Mouse colonic epithelial cell proteome after infection with wild-type or Map/EspF-deficient Citrobacter rodentium [1-363 of 727]

Citrobacter rodentium is a mouse pathogen that attaches to colonic epithelial cells and injects effector proteins through a type III secretion system, causing crypt hyperplasia and inflammation. Epithelial cells were isolated from the colons of uninfected mice and of mice infected with either the wild-type strain or a strain lacking the effectors Map and EspF. Both of these effectors act on host mitochondria and on epithelial junctions. Each sample pools cells from several mice.

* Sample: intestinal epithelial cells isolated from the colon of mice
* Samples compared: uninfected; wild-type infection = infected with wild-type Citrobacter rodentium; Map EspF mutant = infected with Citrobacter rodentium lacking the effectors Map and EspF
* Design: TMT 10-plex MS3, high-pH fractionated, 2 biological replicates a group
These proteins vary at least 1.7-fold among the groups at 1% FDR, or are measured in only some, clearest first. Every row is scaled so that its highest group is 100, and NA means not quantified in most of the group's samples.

symbol	protein id	description	uninfected	wild-type infection	Map EspF mutant
Fxyd4	A0A0N4SVN7	FXYD domain-containing ion transport regulator	100	4	24
Abca1	P41233	Phospholipid-transporting ATPase ABCA1	4	100	13
Mettl7a2	Q5I0W6	Methyltransferase-like 7A2	100	5	38
Camp	P51437	Cathelicidin antimicrobial peptide	3	100	28
Clca4b	Q3UW98	Chloride channel accessory 4B	5	100	70
Ccn1	P18406	CCN family member 1	6	100	17
Bcorl1	A2AQH4	BCL-6 corepressor-like protein 1	5	100	14
Reg3g	O09049	Regenerating islet-derived protein 3-gamma	6	100	14
Ngp	O08692	Neutrophilic granule protein	6	100	30
Mptx1	A0A0R4J077	Pentaxin	100	8	40
Slpi	E9Q748	Antileukoproteinase	9	100	45
Atp1b2	P14231	Sodium/potassium-transporting ATPase subunit beta-2	6	100	9
Plet1	Q8VEN2	Placenta-expressed transcript 1 protein	10	100	38
Tgtp2	Q3T9E4	T-cell-specific guanine nucleotide triphosphate-binding protein 2	13	100	67
Iigp1	Q9QZ85	Interferon-inducible GTPase 1	13	100	60
Ido1	P28776	Indoleamine 2,3-dioxygenase 1	10	100	39
Reg4	Q9D8G5	Regenerating islet-derived protein 4	100	15	40
Ang4	Q3TMQ6	Angiogenin-4	100	11	38
Igtp	Q9DCE9	Immunity-related GTPase family M protein 3	17	100	64
Slc37a2	Q9WU81	Glucose-6-phosphate exchanger SLC37A2	100	18	42
Ly6a	P05533	Lymphocyte antigen 6A-2/6E-1	18	100	62
Fabp6	P51162	Gastrotropin	18	69	100
Ly6d	P35459	Lymphocyte antigen 6D	19	100	31
Trim15	G3UY57	Tripartite motif-containing 15	20	100	64
Slc5a9	Q8VDT1	Sodium/glucose cotransporter 4	19	100	73
Cpm	Q80V42	Carboxypeptidase M	100	21	52
Cd74	P04441	H-2 class II histocompatibility antigen gamma chain	19	100	70
Tac1	P41539	Protachykinin-1	21	100	64
Inmt	P40936	Indolethylamine N-methyltransferase	100	19	50
Slc15a1	Q9JIP7	Solute carrier family 15 member 1	100	22	54
Clca1	Q9D7Z6	Calcium-activated chloride channel regulator 1	100	23	49
Tnfrsf1b	P25119	Tumor necrosis factor receptor superfamily member 1B	23	100	51
Cyp2c68	K7N6C2	Cytochrome P450, family 2, subfamily c, polypeptide 68	100	23	58
Cyp2f2	P33267	Cytochrome P450 2F2	100	24	70
Nos2	P29477	Nitric oxide synthase, inducible	18	100	58
Ca3	P16015	Carbonic anhydrase 3	100	24	55
Apobec3	E9QMH1	DNA dC->dU-editing enzyme APOBEC-3	25	100	64
Clca3b	E9PUL3	Chloride channel accessory 3B	25	100	67
Cd177	Q8R2S8	CD177 antigen	26	100	58
Lrg1	Q91XL1	Leucine-rich HEV glycoprotein	26	100	41
Cox7a1	P56392	Cytochrome c oxidase subunit 7A1, mitochondrial	100	26	55
Dmbt1	Q60997	Scavenger receptor cysteine-rich domain-containing protein DMBT1	27	100	54
Scin	Q60604	Scinderin	100	27	51
Sycn	Q8VCK7	Syncollin	100	28	54
Dhdh	Q9DBB8	Trans-1,2-dihydrobenzene-1,2-diol dehydrogenase	100	28	45
Zbp1	A2APF7	Z-DNA-binding protein 1	28	100	76
Pck1	Q9Z2V4	Phosphoenolpyruvate carboxykinase, cytosolic [GTP]	100	28	51
P4ha1	Q60715	Prolyl 4-hydroxylase subunit alpha-1	27	100	36
Cep55	Q8BT07	Centrosomal protein of 55 kDa	30	100	58
Tfrc	Q62351	Transferrin receptor protein 1	29	100	61
Tifa	Q793I8	TRAF-interacting protein with FHA domain-containing protein A	23	100	60
Slc20a1	Q61609	Sodium-dependent phosphate transporter 1	100	24	49
Gatm	Q9D964	Glycine amidinotransferase, mitochondrial	30	100	92
Ano1	Q8BHY3	Anoctamin-1	100	30	72
Slc51b	Q80WK2	Organic solute transporter subunit beta	28	100	82
Sun2	Q8BJS4	SUN domain-containing protein 2	100	30	55
Cd14	P10810	Monocyte differentiation antigen CD14	31	100	75
Bst2	Q8R2Q8	Bone marrow stromal antigen 2	32	100	62
Ldhb	A0A6I8MX27	L-lactate dehydrogenase B chain	100	32	54
Prdx6	Q6GT24	Peroxiredoxin-6	100	32	61
Tpx2	A2APB8	Targeting protein for Xklp2	32	100	49
Ube2c	Q9D1C1	Ubiquitin-conjugating enzyme E2 C	32	100	55
Cela1	Q91X79	Chymotrypsin-like elastase family member 1	100	32	55
Il1rn	Q3TBV5	Interleukin-1	100	33	64
Scd2	P13011	Stearoyl-CoA desaturase 2	33	100	66
Fry	E9Q8I9	Protein furry homolog	32	100	97
Duoxa2	Q9D311	Dual oxidase maturation factor 2	27	100	59
Nt5e	Q61503	5'-nucleotidase	100	33	65
Plbd1	A0A0R4J0B2	Phospholipase B-like	100	29	65
Ckap2l	Q7TS74	Cytoskeleton-associated protein 2-like	33	100	56
Serpina3k	A0A0R4J0I1	Serine protease inhibitor A3K	100	33	62
Csad	Q9DBE0	Cysteine sulfinic acid decarboxylase	100	34	55
Gmpr	Q9DCZ1	GMP reductase 1	100	33	60
Hnmt	Q91VF2	Histamine N-methyltransferase	100	34	60
Apol10a	Q8CCA5	Apolipoprotein L 10A	33	100	61
Tnfaip3	Q60769	Tumor necrosis factor alpha-induced protein 3	27	100	38
Abat	P61922	4-aminobutyrate aminotransferase, mitochondrial	100	32	62
H2-D1	P01899	H-2 class I histocompatibility antigen, D-B alpha chain	35	100	81
Fsip2	A2ARZ3	Fibrous sheath-interacting protein 2	34	85	100
Rdx	P26043	Radixin	100	35	65
Pfn2	Q9JJV2	Profilin-2	100	33	51
Fcgbp	E9Q9C6	Fc fragment of IgG-binding protein	100	35	64
Plk1	Q07832	Serine/threonine-protein kinase PLK1	35	100	57
Aurka	P97477	Aurora kinase A	35	100	56
Anln	Q8K298	Anillin	35	100	53
Gpatch4	Q3TFK5	G patch domain-containing protein 4	36	100	60
Hebp1	Q9R257	Heme-binding protein 1	100	36	63
Cyp2d22	Q9JKY7	Cytochrome P450 CYP2D22	100	35	68
Il4r	P16382	Interleukin-4 receptor subunit alpha	35	100	54
Incenp	Q9WU62	Inner centromere protein	36	100	57
Top2a	Q01320	DNA topoisomerase 2-alpha	36	100	56
Kif4	P33174	Chromosome-associated kinesin KIF4	37	100	63
Hykk	Q5U5V2	Hydroxylysine kinase	100	36	54
Cdca8	Q8BHX3	Borealin	36	100	52
Pgm5	Q8BZF8	Phosphoglucomutase-like protein 5	100	37	59
Ercc6l	Q8BHK9	DNA excision repair protein ERCC-6-like	37	100	77
Oplah	Q8K010	5-oxoprolinase	100	37	62
Muc1	A0A0R4J0H1	Mucin-1	37	100	56
Pm20d1	Q8C165	N-fatty-acyl-amino acid synthase/hydrolase PM20D1	100	36	63
Clic5	A0A668KLB7	Chloride intracellular channel protein	100	36	71
Lyar	Q08288	Cell growth-regulating nucleolar protein	37	100	62
Gsn	P13020	Gelsolin	100	38	65
Phyhd1	A0A0R4J137	Phytanoyl-CoA dioxygenase domain-containing protein 1	100	37	59
D3Ertd751e	F8WJL8	UPF0462 protein C4orf33 homolog	100	37	66
Ubap2	Q91VX2	Ubiquitin-associated protein 2	38	100	64
Duox2	A0A494BAW1	NAD(P)H oxidase (H(2)O(2)-forming)	35	100	68
Noc3l	Q8VI84	Nucleolar complex protein 3 homolog	38	100	66
Pmf1	Q9CPV5	Polyamine-modulated factor 1	37	100	66
Gnl3	Q8CI11	Guanine nucleotide-binding protein-like 3	38	100	63
Pdcd11	Q6NS46	Protein RRP5 homolog	38	100	64
Mki67	E9PVX6	Proliferation marker protein Ki-67	38	100	59
Orm2	P07361	Alpha-1-acid glycoprotein 2	36	100	36
Caprin1	Q60865	Caprin-1	38	100	62
Actn1	A1BN54	Alpha-actinin cytoskeletal isoform	100	38	59
Rrp15	Q9CYX7	RRP15-like protein	38	100	64
Ifi47	Q61635	GTP-binding protein	36	100	79
Ltf	P08071	Lactotransferrin	32	100	54
Stat1	Q8C3V4	Signal transducer and activator of transcription	37	100	85
Gstm1	P10649	Glutathione S-transferase Mu 1	100	38	64
Selenbp1	P17563	Methanethiol oxidase	100	33	64
Sfxn3	Q3U4F0	Sideroflexin-3	100	37	59
Gstm2	P15626	Glutathione S-transferase Mu 2	100	39	64
Knop1	Q9Z2Q2	Lysine-rich nucleolar protein 1	39	100	59
Ddc	O88533	Aromatic-L-amino-acid decarboxylase	100	36	62
Anxa3	O35639	Annexin A3	100	38	64
Ddx24	F8WJA0	RNA helicase	39	100	64
Pinx1	Q9CZX5	PIN2/TERF1-interacting telomerase inhibitor 1	39	100	64
Nop16	Q9CPT5	Nucleolar protein 16	39	100	63
Birc5	O70201	Baculoviral IAP repeat-containing protein 5	39	100	63
Akr1b1	P45376	Aldo-keto reductase family 1 member B1	100	39	59
Pygm	Q9WUB3	Glycogen phosphorylase, muscle form	100	37	58
Echdc3	Q9D7J9	Enoyl-CoA hydratase domain-containing protein 3, mitochondrial	100	38	66
Ggh	Q9Z0L8	Gamma-glutamyl hydrolase	100	33	68
Mphosph10	Q810V0	U3 small nucleolar ribonucleoprotein protein MPP10	39	100	65
Gstt1	Q64471	Glutathione S-transferase theta-1	100	40	64
Rrp1b	Q91YK2	Ribosomal RNA processing protein 1 homolog B	40	100	70
Npl	Q9DCJ9	N-acetylneuraminate lyase	100	39	67
Dnajc15	Q78YY6	DnaJ homolog subfamily C member 15	40	100	73
Abcb1a	P21447	ATP-dependent translocase ABCB1	100	38	65
Fmo4	Q8VHG0	Dimethylaniline monooxygenase [N-oxide-forming] 4	100	39	68
Tap1	Q3TBA3	Antigen peptide transporter 1	39	100	86
Rbbp9	O88851	Serine hydrolase RBBP9	100	40	61
Glod5	Q9D8I3	Glyoxalase domain-containing protein 5	100	40	69
Ckap2	Q3V1H1	Cytoskeleton-associated protein 2	40	100	57
Urb2	E9Q7L1	URB2 ribosome biogenesis 2 homolog (S. cerevisiae)	40	100	66
Noc2l	J3QK52	Nucleolar complex protein 2 homolog	40	100	62
Usp36	B1AQJ2	Ubiquitin carboxyl-terminal hydrolase 36	40	100	64
Kif20b	Q80WE4	Kinesin-like protein KIF20B	40	100	64
Acy3	Q91XE4	N-acyl-aromatic-L-amino acid amidohydrolase (carboxylate-forming)	100	40	67
Ttc38	A3KMP2	Tetratricopeptide repeat protein 38	100	40	60
Nop53	Q8BK35	Ribosome biogenesis protein NOP53	40	100	63
Polr1g	Q76KJ5	DNA-directed RNA polymerase I subunit RPA34	41	100	64
Gbp5	Q8BMN7	Guanylate-binding protein 5	38	100	74
Kri1	F6WIU1	Protein KRI1 homolog	40	100	67
Rbm28	Q8CGC6	RNA-binding protein 28	41	100	67
Aurkb	O70126	Aurora kinase B	41	100	59
Nifk	Q91VE6	MKI67 FHA domain-interacting nucleolar phosphoprotein	41	100	64
Ptgr2	Q8VDQ1	Prostaglandin reductase 2	100	41	62
Aldh1a7	O35945	Aldehyde dehydrogenase, cytosolic 1	100	41	64
Ddah2	Q99LD8	Putative hydrolase DDAH2	100	41	61
Ltv1	Q6NSQ7	Protein LTV1 homolog	40	100	65
Psmb8	P28063	Proteasome subunit beta type-8	41	100	89
Kif2c	Q922S8	Kinesin-like protein KIF2C	41	100	59
Nle1	Q8VEJ4	Notchless protein homolog 1	40	100	58
Dpyd	Q8CHR6	Dihydropyrimidine dehydrogenase [NADP(+)]	100	40	60
Mybbp1a	Q7TPV4	Myb-binding protein 1A	41	100	67
Cebpz	A0A0R4J046	CCAAT/enhancer-binding protein zeta	42	100	70
Surf6	P70279	Surfeit locus protein 6	42	100	68
H2-Eb1	P18469	H-2 class II histocompatibility antigen, I-E beta chain	38	100	74
Ybx1	P62960	Y-box-binding protein 1	38	100	69
Pdk2	Q9JK42	[Pyruvate dehydrogenase (acetyl-transferring)] kinase isozyme 2, mitochondrial	100	40	64
Inpp4b	Q3URI3	Phosphatidylinositol-3,4-bisphosphate 4-phosphatase	100	42	70
Maob	Q8BW75	Amine oxidase [flavin-containing] B	100	41	70
Sult1c2	Q9D939	Sulfotransferase 1C2	100	42	69
Cfl2	P45591	Cofilin-2	100	42	59
Ca2	P00920	Carbonic anhydrase 2	100	37	67
Rida	P52760	2-iminobutanoate/2-iminopropanoate deaminase	100	38	58
Ddx18	Q8K363	ATP-dependent RNA helicase DDX18	42	100	67
Tnfaip8l3	Q3TBL6	Tumor necrosis factor alpha-induced protein 8-like protein 3	100	42	63
Podn	Q7TQ62	Podocan	100	42	74
Phlpp2	J3QM82	PH domain leucine-rich repeat-containing protein phosphatase 2	100	42	71
Galm	Q8K157	Galactose mutarotase	100	41	63
Tnfrsf1a	P25118	Tumor necrosis factor receptor superfamily member 1A	42	100	70
Anxa5	P48036	Annexin A5	100	41	59
Gm1123	Q1RME4	CAR-like soluble protein	100	42	67
Ces2c	Q91WG0	Acylcarnitine hydrolase	100	40	61
Fhl1	A2AEX8	Four and a half LIM domains protein 1	100	42	67
Sval1	Q9D2X6	Prolactin-induced protein	100	42	72
Aoc1	E9PYN9	Amine oxidase	100	41	64
Racgap1	Q9WVM1	Rac GTPase-activating protein 1	43	100	64
Rrp1	P56183	Ribosomal RNA processing protein 1 homolog A	43	100	61
Spc24	Q9D083	Kinetochore protein Spc24	43	100	64
Gstm7	Q80W21	Glutathione S-transferase Mu 7	100	43	69
Ripk3	Q9QZL0	Receptor-interacting serine/threonine-protein kinase 3	41	100	76
Gbe1	Q9D6Y9	1,4-alpha-glucan-branching enzyme	100	42	61
Ybx3	Q9JKB3	Y-box-binding protein 3	40	100	71
Zcchc2	A0A087WSQ9	Zinc finger CCHC domain-containing protein 2	43	100	65
Thnsl2	Q80W22	Threonine synthase-like 2	100	43	68
Akr1b7	P21300	Aldo-keto reductase family 1 member B7	100	42	64
Sdad1	A0A0J9YV20	Protein SDA1	43	100	63
Ddx54	Q8K4L0	ATP-dependent RNA helicase DDX54	43	100	66
Ogn	Q62000	Mimecan	100	43	73
Msn	P26041	Moesin	100	41	64
Plcd1	G5DDB7	Phosphoinositide phospholipase C	100	43	63
Col28a1	Q2UY11	Collagen alpha-1(XXVIII) chain	100	39	60
Rbm19	Q8R3C6	Probable RNA-binding protein 19	44	100	61
Slc26a3	Q9WVC8	Chloride anion exchanger	100	41	64
Zcchc9	Q8R1J3	Zinc finger CCHC domain-containing protein 9	43	100	66
Ccdc124	Q9D8X2	Coiled-coil domain-containing protein 124	37	100	71
Trafd1	Q3UDK1	TRAF-type zinc finger domain-containing protein 1	43	100	75
Dpysl3	E9PWE8	Dihydropyrimidinase-related protein 3	100	44	66
Ftsj3	Q9DBE9	pre-rRNA 2'-O-ribose RNA methyltransferase FTSJ3	44	100	66
Kif11	Q6P9P6	Kinesin-like protein KIF11	44	100	62
Sfxn5	Q925N0	Sideroflexin-5	100	42	63
Shpk	Q9D5J6	Sedoheptulokinase	100	41	73
Polr1a	O35134	DNA-directed RNA polymerase I subunit RPA1	43	100	64
Sult1b1	Q9QWG7	Sulfotransferase 1B1	100	44	72
Klk1	P15947	Kallikrein-1	100	42	69
Tap2	P36371	Antigen peptide transporter 2	44	100	94
Rsu1	Q01730	Ras suppressor protein 1	100	44	69
Rbm3	O89086	RNA-binding protein 3	43	100	77
Prkar2b	P31324	cAMP-dependent protein kinase type II-beta regulatory subunit	100	44	69
Nos1	F8WGF2	Constitutive NOS	100	42	68
Sult2b1	O35400	Sulfotransferase 2B1	100	44	69
Fam83d	Q9D7I8	Protein FAM83D	44	100	63
Iap	P03975	IgE-binding protein	44	100	72
Utp14a	Q640M1	U3 small nucleolar RNA-associated protein 14 homolog A	44	100	69
Ezr	P26040	Ezrin	100	44	66
Rrp12	Q6P5B0	RRP12-like protein	44	100	67
Ebna1bp2	Q9D903	Probable rRNA-processing protein EBP2	44	100	69
Kif22	Q3V300	Kinesin-like protein KIF22	45	100	64
Rrp8	E9PVA2	Ribosomal RNA-processing protein 8	45	100	69
Utp20	Q5XG71	Small subunit processome component 20 homolog	45	100	68
Acp6	Q8BP40	Lysophosphatidic acid phosphatase type 6	100	45	66
Eml1	D3Z4J9	Echinoderm microtubule-associated protein-like 1	100	45	68
Hoga1	Q9DCU9	4-hydroxy-2-oxoglutarate aldolase, mitochondrial	100	42	85
Q91V76	Q91V76	Ester hydrolase C11orf54 homolog	100	44	71
Asrgl1	Q8C0M9	Isoaspartyl peptidase/L-asparaginase	100	45	67
Clspn	Q80YR7	Claspin	43	100	61
Txlna	Q6PAM1	Alpha-taxilin	45	100	70
Fabp2	P55050	Fatty acid-binding protein, intestinal	100	45	68
Fads2	Q9Z0R9	Acyl-CoA 6-desaturase	45	100	90
Ddx52	Q8K301	Probable ATP-dependent RNA helicase DDX52	45	100	68
Hells	Q60848	Lymphocyte-specific helicase	41	100	61
Wdhd1	A0A2K6EDP7	WD repeat and HMG-box DNA-binding protein 1	45	100	71
Ncoa6	Q5XJV5	Nuclear receptor coactivator 6	45	100	56
Fermt2	Q8CIB5	Fermitin family homolog 2	100	45	66
Uchl1	Q9R0P9	Ubiquitin carboxyl-terminal hydrolase isozyme L1	100	42	59
Nol10	Q5RJG1	Nucleolar protein 10	46	100	69
Fabp3	P11404	Fatty acid-binding protein, heart	100	46	62
Cdca5	Q9CPY3	Sororin	44	100	77
Cmbl	Q8R1G2	Carboxymethylenebutenolidase homolog	100	45	66
Bco2	Q99NF1	Carotenoid-cleaving dioxygenase, mitochondrial	100	44	65
Hspa2	P17156	Heat shock-related 70 kDa protein 2	100	46	72
Mettl27	A0A0J9YUG5	Methyltransferase-like 27	100	46	72
Mylk	Q6PDN3	Myosin light chain kinase, smooth muscle	100	46	70
Nop14	Q8R3N1	Nucleolar protein 14	46	100	68
Osbpl6	F8WIZ7	Oxysterol-binding protein	100	45	64
Rsl1d1	Q8BVY0	Ribosomal L1 domain-containing protein 1	45	100	71
Irf1	P15314	Interferon regulatory factor 1	45	100	68
P10404	P10404	MLV-related proviral Env polyprotein	46	100	67
Dnmt1	P13864	DNA (cytosine-5)-methyltransferase 1	46	100	73
Srfbp1	Q9CZ91	Serum response factor-binding protein 1	46	100	64
Dnttip2	Q8R2M2	Deoxynucleotidyltransferase terminal-interacting protein 2	46	100	68
Krr1	Q8BGA5	KRR1 small subunit processome component homolog	46	100	71
Gal3st2c	Q3ULK5	Galactose-3-O-sulfotransferase 2C	100	46	91
Stxbp1	O08599	Syntaxin-binding protein 1	100	46	66
Pwp2	Q8BU03	Periodic tryptophan protein 2 homolog	46	100	69
Rrp36	Q3UFY0	Ribosomal RNA processing protein 36 homolog	42	100	60
Ncaph	Q8C156	Condensin complex subunit 2	46	100	80
Pak1ip1	Q9DCE5	p21-activated protein kinase-interacting protein 1	41	100	69
Acad12	D3Z7X0	Acyl-Coenzyme A dehydrogenase family, member 12	100	43	64
Cdca2	Q14B71	Cell division cycle-associated protein 2	46	100	57
Eppk1	Q8R0W0	Epiplakin	100	47	80
Ndc80	A0A3B2WAS6	Kinetochore protein Hec1	47	100	71
Itgb3	O54890	Integrin beta-3	100	45	69
Aldh2	P47738	Aldehyde dehydrogenase, mitochondrial	100	43	72
Thap4	Q6P3Z3	Peroxynitrite isomerase THAP4	100	45	67
Tnrc6a	Q3UHK8	Trinucleotide repeat-containing gene 6A protein	47	100	64
Pglyrp1	O88593	Peptidoglycan recognition protein 1	45	100	85
Ddx51	Q6P9R1	ATP-dependent RNA helicase DDX51	47	100	68
Sp110	Q8BVK9	Sp110 nuclear body protein	47	100	90
Gsta4	P24472	Glutathione S-transferase A4	100	47	66
Tnxb	A0A5F8MPH8	Tenascin XB	100	47	71
Wdsub1	F6R860	WD repeat, SAM and U-box domain-containing protein 1	100	46	66
Hagh	Q99KB8	Hydroxyacylglutathione hydrolase, mitochondrial	100	48	72
Fau	A0A494BBA8	40S ribosomal protein S30	47	100	65
Cap2	Q9CYT6	Adenylyl cyclase-associated protein 2	100	48	71
Gjb1	P28230	Gap junction beta-1 protein	47	100	69
Adh1	P00329	Alcohol dehydrogenase 1	100	47	76
Dusp3	B1AQF4	Dual specificity protein phosphatase	100	47	69
Cdkn2aipnl	Q9D211	CDKN2AIP N-terminal-like protein	48	100	80
Ddx27	Q921N6	Probable ATP-dependent RNA helicase DDX27	48	100	66
Slc25a42	Q8R0Y8	Mitochondrial coenzyme A transporter SLC25A42	100	46	69
Ugdh	O70475	UDP-glucose 6-dehydrogenase	100	48	70
Tff3	Q62395	Trefoil factor 3	100	45	71
Mrc1	Q61830	Macrophage mannose receptor 1	100	47	69
Rrm2	P11157	Ribonucleoside-diphosphate reductase subunit M2	47	100	70
Arg2	O08691	Arginase-2, mitochondrial	48	100	64
Ckb	Q04447	Creatine kinase B-type	100	48	60
Rrs1	Q9CYH6	Ribosome biogenesis regulatory protein homolog	48	100	72
Nt5c3a	Q9D020	Cytosolic 5'-nucleotidase 3A	100	48	71
Rbp1	Q00915	Retinol-binding protein 1	100	47	60
Gpt2	Q8BGT5	Alanine aminotransferase 2	100	47	73
Cbr1	P48758	Carbonyl reductase [NADPH] 1	100	48	71
Npepl1	Q6NSR8	Probable aminopeptidase NPEPL1	100	48	66
Arl3	Q9WUL7	ADP-ribosylation factor-like protein 3	100	48	67
Ces2a	Q8QZR3	Pyrethroid hydrolase Ces2a	100	45	72
Esf1	Q3V1V3	ESF1 homolog	48	100	69
Card11	Q8CIS0	Caspase recruitment domain-containing protein 11	45	100	77
Rbm34	A0A1D5RLR3	RNA-binding protein 34	49	100	77
Polr1e	G8JL51	DNA-directed RNA polymerase I subunit RPA49	46	100	71
Dstn	Q9R0P5	Destrin	100	48	70
Plcb1	Q9Z1B3	1-phosphatidylinositol 4,5-bisphosphate phosphodiesterase beta-1	100	48	61
Rexo4	Q6PAQ4	RNA exonuclease 4	48	100	71
Nans	Q99J77	N-acetylneuraminate-9-phosphate synthase	100	48	68
Tagln	P37804	Transgelin	100	48	66
Gamt	O35969	Guanidinoacetate N-methyltransferase	100	43	61
Nop2	E9QN31	Probable 28S rRNA (cytosine-C(5))-methyltransferase	48	100	70
Glul	P15105	Glutamine synthetase	100	47	68
Aldh3b2	E9Q3E1	Aldehyde dehydrogenase family 3 member B2	100	47	68
Heatr1	G3X9B1	HEAT repeat-containing protein 1	48	100	69
Mgat4c	Q9D306	Alpha-1,3-mannosyl-glycoprotein 4-beta-N-acetylglucosaminyltransferase C	48	100	68
Prrc2a	Q7TSC1	Protein PRRC2A	48	100	68
Wdr46	Q9Z0H1	WD repeat-containing protein 46	49	100	66
Gsto1	O09131	Glutathione S-transferase omega-1	100	49	72
Apoc4	Q61268	Apolipoprotein C-IV	47	100	54
Fbp2	P70695	Fructose-1,6-bisphosphatase isozyme 2	100	48	64
Dcaf13	Q6PAC3	DDB1- and CUL4-associated factor 13	48	100	69
Ppan	Q91YU8	Suppressor of SWI4 1 homolog	48	100	71
Gtpbp4	Q99ME9	GTP-binding protein 4	49	100	68
Eno2	P17183	Gamma-enolase	100	49	64
Lifr	P42703	Leukemia inhibitory factor receptor	100	47	77
Pgm1	Q9D0F9	Phosphoglucomutase-1	100	47	68
Acsm3	Q3UNX5	Acyl-coenzyme A synthetase ACSM3, mitochondrial	100	46	77
Capn9	Q9D805	Calpain-9	100	47	69
Tatdn1	A0A0R4J1E8	Putative deoxyribonuclease TATDN1	100	47	67
Uhrf1	Q8VDF2	E3 ubiquitin-protein ligase UHRF1	49	100	69
Rad54l	P70270	DNA repair and recombination protein RAD54-like	48	100	71
Marcksl1	P28667	MARCKS-related protein	48	100	91
Baz1a	G3UWZ0	Bromodomain adjacent to zinc finger domain protein 1A	49	100	69
Bysl	O54825	Bystin	49	100	75
Glo1	Q9CPU0	Lactoylglutathione lyase	100	49	69
Gnl2	Q99LH1	Nucleolar GTP-binding protein 2	49	100	66
Ehd2	Q8BH64	EH domain-containing protein 2	100	49	68
Serbp1	A0A0N4SV32	Plasminogen activator inhibitor 1 RNA-binding protein	44	100	70
Nutf2	P61971	Nuclear transport factor 2	100	48	65
Dhrs9	Q58NB6	Dehydrogenase/reductase SDR family member 9	48	100	65
Fn3krp	Q8K274	Ketosamine-3-kinase	100	50	70
Eef1a2	P62631	Elongation factor 1-alpha 2	100	46	67
Far1	Q922J9	Fatty acyl-CoA reductase 1	48	100	81
Col14a1	Q80X19	Collagen alpha-1(XIV) chain	100	49	74
Aldh6a1	Q9EQ20	Methylmalonate-semialdehyde/malonate-semialdehyde dehydrogenase [acylating], mitochondrial	100	47	70
Pes1	Q9EQ61	Pescadillo homolog	48	100	69
Prrc2c	A0A0A0MQ79	Protein PRRC2C	50	100	69
Rcl1	A0A494BAM2	RNA 3'-terminal phosphate cyclase-like protein	49	100	68
Vcl	Q64727	Vinculin	100	50	70
Ddx31	Q6NZQ2	ATP-dependent DNA helicase DDX31	50	100	67
Glrx	Q9QUH0	Glutaredoxin-1	100	49	77
Slc34a2	Q9DBP0	Sodium-dependent phosphate transport protein 2B	100	47	64
Rps19bp1	Q8C6B9	Active regulator of SIRT1	50	100	68
Scaf11	E9PZM7	SR-related CTD-associated factor 11	49	100	64
Dmpk	P54265	Myotonin-protein kinase	100	49	65

Interferon-inducible proteins such as Ido1, Iigp1, Igtp and Cd74 are highest after wild-type infection, along with the antimicrobial lectin Reg3g, and they are intermediate in cells infected with the double mutant. Proteins of mature colonocytes, including carbonic anhydrase 2, Mptx1 and Slc37a2, are highest in uninfected epithelium, which fits the replacement of differentiated cells during infection-driven hyperplasia. The neutrophil granule proteins Ngp and Camp point to infiltrating immune cells in the infected epithelial preparations.